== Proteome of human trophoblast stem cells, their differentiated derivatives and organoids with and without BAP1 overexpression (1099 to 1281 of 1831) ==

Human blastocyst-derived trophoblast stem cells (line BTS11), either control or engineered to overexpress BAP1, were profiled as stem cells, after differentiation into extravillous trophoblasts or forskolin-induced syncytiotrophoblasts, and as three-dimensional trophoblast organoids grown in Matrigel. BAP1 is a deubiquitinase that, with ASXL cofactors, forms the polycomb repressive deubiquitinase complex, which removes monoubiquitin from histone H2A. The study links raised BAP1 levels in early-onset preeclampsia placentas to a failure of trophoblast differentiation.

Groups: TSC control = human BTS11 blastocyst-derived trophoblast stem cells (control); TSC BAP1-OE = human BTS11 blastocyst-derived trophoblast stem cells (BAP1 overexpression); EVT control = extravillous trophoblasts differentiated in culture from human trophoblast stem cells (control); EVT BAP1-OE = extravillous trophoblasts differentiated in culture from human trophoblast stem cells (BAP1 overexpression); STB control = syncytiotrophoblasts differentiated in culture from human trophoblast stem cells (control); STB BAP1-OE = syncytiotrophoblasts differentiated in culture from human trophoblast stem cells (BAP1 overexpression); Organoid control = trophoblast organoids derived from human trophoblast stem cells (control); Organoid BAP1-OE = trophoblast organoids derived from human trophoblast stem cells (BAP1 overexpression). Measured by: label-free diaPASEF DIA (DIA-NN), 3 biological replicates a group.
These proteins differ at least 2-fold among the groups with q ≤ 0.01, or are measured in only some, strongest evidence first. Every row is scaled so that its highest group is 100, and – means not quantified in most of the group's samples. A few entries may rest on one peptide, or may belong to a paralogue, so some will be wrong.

symbol	accession	description	TSC control	TSC BAP1-OE	EVT control	EVT BAP1-OE	STB control	STB BAP1-OE	Organoid control	Organoid BAP1-OE
HPGD	P15428	15-hydroxyprostaglandin dehydrogenase [NAD(+)]	21	34	54	26	53	100	62	53
MRM1	Q6IN84	rRNA methyltransferase 1, mitochondrial	97	100	–	–	–	–	–	28
DAG1	Q14118	Dystroglycan 1	63	48	99	100	86	65	55	45
UROD	P06132	Uroporphyrinogen decarboxylase	100	99	57	68	39	40	89	88
GATD3	P0DPI2	Glutamine amidotransferase-like class 1 domain-containing protein 3, mitochondrial	51	100	62	55	33	68	43	38
FBL	P22087	rRNA 2'-O-methyltransferase fibrillarin	98	71	40	33	49	37	98	100
SPNS1	Q9H2V7	Protein spinster homolog 1	50	43	55	57	100	54	39	37
ZNF326	Q5BKZ1	DBIRD complex subunit ZNF326	89	100	40	46	45	59	78	84
TMEM40	Q8WWA1	Transmembrane protein 40	46	48	58	64	53	67	92	100
SELENBP1	Q13228	Methanethiol oxidase	–	–	48	42	–	–	86	100
ANXA11	P50995	Annexin A11	75	77	67	77	32	65	97	100
CYB5A	P00167	Cytochrome b5	65	57	69	100	35	52	72	99
GXYLT1	Q4G148	Glucoside xylosyltransferase 1	55	31	83	81	100	78	44	55
PNO1	Q9NRX1	RNA-binding protein PNO1	96	100	52	51	49	58	71	67
DYSF/MYOF	O75923	Dysferlin	42	37	82	100	42	67	91	96
PLOD2	O00469	Procollagen-lysine,2-oxoglutarate 5-dioxygenase 2	50	40	95	67	44	53	100	91
SUMO3/SUMO2/SUMO4	P55854	Small ubiquitin-related modifier 3	78	100	64	75	45	67	72	83
MINPP1	Q9UNW1	Multiple inositol polyphosphate phosphatase 1	100	90	78	71	51	79	46	47
SRPK1	Q96SB4	SRSF protein kinase 1	100	88	47	47	61	67	54	49
SLC25A10	Q9UBX3	Mitochondrial dicarboxylate carrier	100	100	82	63	57	56	55	42
SLC40A1	Q9NP59	Ferroportin	–	–	58	65	91	100	53	44
KDELR2	P33947	ER lumen protein-retaining receptor 2	35	42	74	80	100	65	67	38
POLR1A	O95602	DNA-directed RNA polymerase I subunit RPA1	92	100	45	–	–	–	50	58
F2RL1	P55085	Proteinase-activated receptor 2	36	52	–	–	–	–	78	100
SEL1L	Q9UBV2	Protein sel-1 homolog 1	56	49	99	75	100	71	76	68
SMURF1	Q9HCE7	E3 ubiquitin-protein ligase SMURF1	61	45	44	48	81	97	100	96
RPA3	P35244	Replication protein A 14 kDa subunit	100	95	56	57	43	46	64	59
IGF2BP1	Q9NZI8	Insulin-like growth factor 2 mRNA-binding protein 1	85	100	45	46	74	77	54	54
ANLN	Q9NQW6	Anillin	81	100	–	34	–	67	75	72
PYGB	P11216	Glycogen phosphorylase, brain form	49	50	50	64	43	52	75	100
RASA1	P20936	Ras GTPase-activating protein 1	58	45	77	67	78	67	96	100
UACA	Q9BZF9	Uveal autoantigen with coiled-coil domains and ankyrin repeats	51	51	–	43	–	–	88	100
GDPD3	Q7L5L3	Lysophospholipase D GDPD3	48	51	45	51	98	100	61	82
ELP3	Q9H9T3	Elongator complex protein 3	100	90	53	73	46	58	97	94
ITPRIPL2	Q3MIP1	Inositol 1,4,5-trisphosphate receptor-interacting protein-like 2	–	–	71	62	100	–	40	29
NHERF1	O14745	Na(+)/H(+) exchange regulatory cofactor NHE-RF1	46	49	79	100	100	96	78	89
DDAH2	O95865	Putative hydrolase DDAH2	79	82	41	74	43	76	86	100
FMNL2	Q96PY5	Formin-like protein 2	44	51	88	92	64	80	95	100
FBLN2	P98095	Fibulin-2	100	77	42	57	34	–	60	35
DNPEP	Q9ULA0	Aspartyl aminopeptidase	58	50	72	78	43	48	70	100
C3	P01024	Complement C3	–	19	15	25	71	100	48	34
KRT7	P08729	Keratin, type II cytoskeletal 7	62	61	39	50	48	94	87	100
ZC3HAV1	Q7Z2W4	Zinc finger CCCH-type antiviral protein 1	78	82	55	67	47	59	71	100
OBSL1	O75147	Obscurin-like protein 1	–	–	44	42	57	100	39	39
PLXND1	Q9Y4D7	Plexin-D1	53	60	100	88	83	92	64	42
CPM	P14384	Carboxypeptidase M	–	–	100	62	66	45	34	23
DUSP9	Q99956	Dual specificity protein phosphatase 9	31	–	67	75	100	–	43	–
HGH1	Q9BTY7	Protein HGH1 homolog	94	100	72	77	45	–	64	72
RAB9A	P51151	Ras-related protein Rab-9A	46	51	82	67	100	88	81	63
SNRNP40	Q96DI7	U5 small nuclear ribonucleoprotein 40 kDa protein	100	87	56	54	50	50	77	75
RPS6KA5/RPS6KA4	O75582	Ribosomal protein S6 kinase alpha-5	56	44	100	95	60	52	51	63
VDAC3	Q9Y277	Non-selective voltage-gated ion channel VDAC3	83	90	36	40	47	43	96	100
GSTM1/GSTM2/GSTM4	P09488	Glutathione S-transferase Mu 1	100	94	–	79	–	–	49	32
FTSJ3	Q8IY81	pre-rRNA 2'-O-ribose RNA methyltransferase FTSJ3	87	100	38	37	46	26	77	83
WARS1	P23381	Tryptophan--tRNA ligase, cytoplasmic	79	73	46	55	64	65	69	100
NECTIN1	Q15223	Nectin-1	100	73	50	41	–	–	48	28
ACTN2	P35609	Alpha-actinin-2	–	30	73	–	–	82	–	100
ST14	Q9Y5Y6	Suppressor of tumorigenicity 14 protein	61	77	42	63	85	100	67	76
UBIAD1	Q9Y5Z9	UbiA prenyltransferase domain-containing protein 1	52	61	52	46	100	82	39	–
NAMPT	P43490	Nicotinamide phosphoribosyltransferase	79	100	67	71	49	77	70	84
HMGCS2/HMGCS1	P54868	Hydroxymethylglutaryl-CoA synthase, mitochondrial	100	80	57	68	70	65	49	32
FHL2	Q14192	Four and a half LIM domains protein 2	61	63	63	77	40	100	85	98
BCAT2	O15382	Branched-chain-amino-acid aminotransferase, mitochondrial	84	50	94	100	42	42	59	48
CDC34	P49427	Ubiquitin-conjugating enzyme E2 R1	82	100	50	58	69	85	56	62
DFFA	O00273	DNA fragmentation factor subunit alpha	99	100	49	53	61	52	62	66
CCDC186	Q7Z3E2	Coiled-coil domain-containing protein 186	–	–	61	71	100	–	39	36
TP53I11	O14683	Tumor protein p53-inducible protein 11	41	49	64	67	100	89	–	–
SBNO1	A3KN83	Protein strawberry notch homolog 1	100	99	52	58	74	74	47	56
EARS2	Q5JPH6	Nondiscriminating glutamyl-tRNA synthetase EARS2, mitochondrial	100	97	73	73	84	–	46	48
SPART	Q8N0X7	Spartin	100	82	62	72	54	62	49	42
CNN3/CNN2	Q15417	Calponin-3	70	100	55	79	36	90	73	65
COL12A1	Q99715	Collagen alpha-1(XII) chain	25	40	65	100	–	–	–	–
ANXA2	P07355	Annexin A2	43	56	45	48	31	35	100	97
USP39	Q53GS9	Ubiquitin carboxyl-terminal hydrolase 39	100	80	58	59	44	49	73	78
COL4A2	P08572	Collagen alpha-2(IV) chain	47	41	62	60	56	65	100	83
FMNL1/FMNL2	O95466	Formin-like protein 1	38	–	85	87	88	85	95	100
COX7A2	P14406	Cytochrome c oxidase subunit 7A2, mitochondrial	51	45	88	80	57	54	85	100
DERL1	Q9BUN8	Derlin-1	44	47	68	57	100	63	54	47
MTERF4	Q7Z6M4	Transcription termination factor 4, mitochondrial	85	100	71	77	–	–	31	46
TENM4/TENM3	Q6N022	Teneurin-4	79	66	91	100	78	96	47	–
XAB2	Q9HCS7	Pre-mRNA-splicing factor SYF1	100	89	51	45	55	44	67	59
ERCC2	P18074	General transcription and DNA repair factor IIH helicase subunit XPD	100	79	47	48	–	–	45	48
ANXA6	P08133	Annexin A6	81	72	100	94	44	31	62	54
CNPY3	Q9BT09	Protein canopy homolog 3	49	49	98	94	92	87	81	100
TPM1	P09493	Tropomyosin alpha-1 chain	56	53	82	97	43	100	67	64
STARD10	Q9Y365	START domain-containing protein 10	56	50	80	75	84	68	87	100
ABI1	Q8IZP0	Abl interactor 1	47	43	57	67	58	73	76	100
FAM234A	Q9H0X4	Protein FAM234A	62	71	100	100	79	83	67	42
SERINC1	Q9NRX5	Serine incorporator 1	–	38	66	67	100	99	67	90
ZC3H14	Q6PJT7	Zinc finger CCCH domain-containing protein 14	81	91	47	49	53	74	96	100
ANXA3	P12429	Annexin A3	49	59	65	100	48	82	78	93
IRF6	O14896	Interferon regulatory factor 6	47	45	60	53	–	48	78	100
TOR1B	O14657	Torsin-1B	48	52	64	66	100	73	65	56
ELOVL1	Q9BW60	Very long chain fatty acid elongase 1	64	61	38	43	38	42	77	100
GSR	P00390	Glutathione reductase, mitochondrial	96	100	48	54	47	60	58	55
CALU	O43852	Calumenin	44	46	100	77	96	93	64	62
PDXK	O00764	Pyridoxal kinase	58	84	48	48	70	100	42	47
TUT7	Q5VYS8	Terminal uridylyltransferase 7	40	–	67	67	100	77	68	61
PAFAH1B2	P68402	Platelet-activating factor acetylhydrolase IB subunit alpha2	50	47	84	100	66	88	80	100
B4GALT1	P15291	Beta-1,4-galactosyltransferase 1	56	42	83	70	100	96	61	53
ARL8B	Q9NVJ2	ADP-ribosylation factor-like protein 8B	57	62	60	52	100	84	56	49
PDE4DIP	Q5VU43	Myomegalin	39	–	82	70	85	100	48	40
TSPYL5	Q86VY4	Testis-specific Y-encoded-like protein 5	84	100	38	39	56	53	56	49
CALB1/CALB2	P05937	Calbindin	34	–	–	–	100	94	43	45
THOC3	Q96J01	THO complex subunit 3	100	95	66	55	56	49	79	70
PALM2AKAP2	Q9Y2D5	PALM2-AKAP2 fusion protein	85	92	46	97	36	67	77	100
TXNDC12	O95881	Thioredoxin domain-containing protein 12	59	49	100	85	83	66	89	89
TBPL1	P62380	TATA box-binding protein-like 1	82	100	41	44	–	–	–	34
RIPK2	O43353	Receptor-interacting serine/threonine-protein kinase 2	46	58	87	94	96	79	97	100
RAB33B	Q9H082	Ras-related protein Rab-33B	100	97	48	66	40	55	57	61
BRIX1	Q8TDN6	Ribosome biogenesis protein BRX1 homolog	89	89	57	38	54	42	89	100
ASNS	P08243	Asparagine synthetase [glutamine-hydrolyzing]	89	100	52	44	47	76	71	68
CLNS1A	P54105	Methylosome subunit pICln	82	81	48	61	44	51	79	100
WDHD1	O75717	WD repeat and HMG-box DNA-binding protein 1	100	94	40	–	–	–	55	57
AKT1S1	Q96B36	Proline-rich AKT1 substrate 1	41	–	47	56	90	100	45	53
NTPCR	Q9BSD7	Cancer-related nucleoside-triphosphatase	100	74	45	43	43	48	70	55
NHSL3	Q9P206	NHS-like protein 3	52	36	32	51	–	49	89	100
NIFK	Q9BYG3	MKI67 FHA domain-interacting nucleolar phosphoprotein	100	91	23	32	56	–	94	86
CCNE1	P24864	G1/S-specific cyclin-E1	68	46	86	58	100	76	49	42
WBP2	Q969T9	WW domain-binding protein 2	42	44	56	61	77	100	44	44
AARSD1	Q9BTE6	Alanyl-tRNA editing protein Aarsd1	98	100	56	65	–	–	60	50
DAD1	P61803	Dolichyl-diphosphooligosaccharide--protein glycosyltransferase subunit DAD1	52	50	85	71	100	77	78	61
LLPH	Q9BRT6	Protein LLP homolog	64	55	57	41	67	67	79	100
SMIM20	Q8N5G0	Small integral membrane protein 20	99	100	44	51	63	42	48	44
MED25/PTOV1	Q71SY5	Mediator of RNA polymerase II transcription subunit 25	75	100	36	34	44	–	46	38
RFC1	P35251	Replication factor C subunit 1	100	87	39	47	68	–	47	58
NOA1	Q8NC60	Nitric oxide-associated protein 1	96	100	–	–	69	–	41	–
CD99	P14209	CD99 antigen	61	68	54	68	44	59	100	98
AMDHD2	Q9Y303	N-acetylglucosamine-6-phosphate deacetylase	100	97	87	85	53	50	90	72
SLC25A11	Q02978	Mitochondrial 2-oxoglutarate/malate carrier protein	52	49	100	82	68	54	70	65
HEBP1	Q9NRV9	Heme-binding protein 1	100	96	69	82	45	55	60	65
THOC1	Q96FV9	THO complex subunit 1	100	93	60	56	76	45	84	78
MDK	P21741	Midkine	100	96	63	66	43	42	41	43
FAM169A	Q9Y6X4	Soluble lamin-associated protein of 75 kDa	89	62	56	78	51	44	100	78
TFB1M	Q8WVM0	Dimethyladenosine transferase 1, mitochondrial	100	94	56	41	55	–	58	64
GLB1	P16278	Beta-galactosidase	67	50	77	100	44	46	76	69
NRBF2	Q96F24	Nuclear receptor-binding factor 2	38	–	76	55	94	100	44	41
MPRIP	Q6WCQ1	Myosin phosphatase Rho-interacting protein	57	44	71	64	61	57	94	100
LPCAT3	Q6P1A2	Lysophospholipid acyltransferase 5	91	72	88	100	47	53	87	94
NDUFA8	P51970	NADH dehydrogenase [ubiquinone] 1 alpha subcomplex subunit 8	72	69	91	86	56	47	94	100
OAT	P04181	Ornithine aminotransferase, mitochondrial	100	96	70	69	41	85	60	52
AURKA	O14965	Aurora kinase A	91	100	33	–	65	52	50	47
ILVBL	A1L0T0	2-hydroxyacyl-CoA lyase 2	44	43	92	57	96	60	97	100
EMG1	Q92979	Ribosomal RNA small subunit methyltransferase NEP1	100	99	43	44	54	42	76	74
CAP2/CAP1	P40123	Adenylyl cyclase-associated protein 2	40	49	65	65	64	100	70	69
KLRG2	A4D1S0	Killer cell lectin-like receptor subfamily G member 2	72	73	73	70	100	75	42	–
SHCBP1	Q8NEM2	SHC SH2 domain-binding protein 1	88	100	–	–	–	–	–	39
MAGEC2	Q9UBF1	Melanoma-associated antigen C2	100	91	–	–	–	–	53	26
LY6G6C	O95867	Lymphocyte antigen 6 complex locus protein G6c	–	–	32	49	45	65	97	100
MAK16	Q9BXY0	Protein MAK16 homolog	95	100	–	28	–	36	83	82
SLCO2A1	Q92959	Solute carrier organic anion transporter family member 2A1	–	–	–	37	47	100	46	42
KIF11	P52732	Kinesin-like protein KIF11	81	100	36	–	–	–	65	62
PAPOLA/PAPOLG/PAPOLB	P51003	Poly(A) polymerase alpha	71	75	100	91	91	91	69	46
EIF1AY	O14602	Eukaryotic translation initiation factor 1A, Y-chromosomal	97	100	53	48	46	–	43	60
TRIM16	O95361	Tripartite motif-containing protein 16	–	33	41	77	–	82	68	100
MAPK14	Q16539	Mitogen-activated protein kinase 14	98	100	78	96	42	67	73	79
PDLIM5	Q96HC4	PDZ and LIM domain protein 5	37	48	66	88	42	100	67	76
LANCL2	Q9NS86	LanC-like protein 2	48	58	76	80	89	100	67	64
SIK3	Q9Y2K2	Serine/threonine-protein kinase SIK3	45	54	62	58	99	100	66	58
MTX2	O75431	Metaxin-2	100	92	55	65	57	39	83	92
DOCK5	Q9H7D0	Dedicator of cytokinesis protein 5	–	–	94	100	53	70	39	50
TUBB4B/TUBB2A/TUBB2B	P68371	Tubulin beta-4B chain	77	100	37	55	31	54	49	53
FUCA2	Q9BTY2	Plasma alpha-L-fucosidase	69	55	77	100	72	59	52	48
UTP18	Q9Y5J1	U3 small nucleolar RNA-associated protein 18 homolog	100	85	–	19	30	–	75	69
ARRB2	P32121	Beta-arrestin-2	100	83	–	43	–	–	34	36
OAF	Q86UD1	Out at first protein homolog	–	–	–	–	100	–	–	34
SRI	P30626	Sorcin	60	67	85	90	50	76	87	100
CRAT	P43155	Carnitine O-acetyltransferase	67	58	100	85	65	32	65	56
FBN2	P35556	Fibrillin-2	100	100	28	56	–	–	81	69
STAT2	P52630	Signal transducer and activator of transcription 2	52	45	100	94	49	–	62	85
PSTPIP2	Q9H939	Proline-serine-threonine phosphatase-interacting protein 2	54	60	46	54	53	60	90	100
SHMT1	P34896	Serine hydroxymethyltransferase, cytosolic	100	86	51	48	47	63	65	53
GSTO1	P78417	Glutathione S-transferase omega-1	74	72	56	78	43	85	80	100
IPO8	O15397	Importin-8	97	100	64	47	59	83	47	63
IGF2BP3/IGF2BP1/IGF2BP2	O00425	Insulin-like growth factor 2 mRNA-binding protein 3	74	86	55	55	100	72	49	46
ADI1	Q9BV57	Acireductone dioxygenase	50	43	93	100	59	66	83	71
IMP3	Q9NV31	U3 small nucleolar ribonucleoprotein protein IMP3	100	73	29	–	46	–	86	76
ATP5IF1	Q9UII2	ATPase inhibitor, mitochondrial	50	52	72	85	56	56	79	100
DBN1	Q16643	Drebrin	68	100	38	62	32	45	57	52
TSTD1	Q8NFU3	Thiosulfate:glutathione sulfurtransferase	64	70	73	95	40	63	79	100
LYRM2	Q9NU23	LYR motif-containing protein 2	73	71	79	89	100	73	42	57
C2orf76	Q3KRA6	UPF0538 protein C2orf76	100	94	–	36	50	–	–	–
C11orf54	Q9H0W9	Ester hydrolase C11orf54	54	47	75	90	73	81	100	84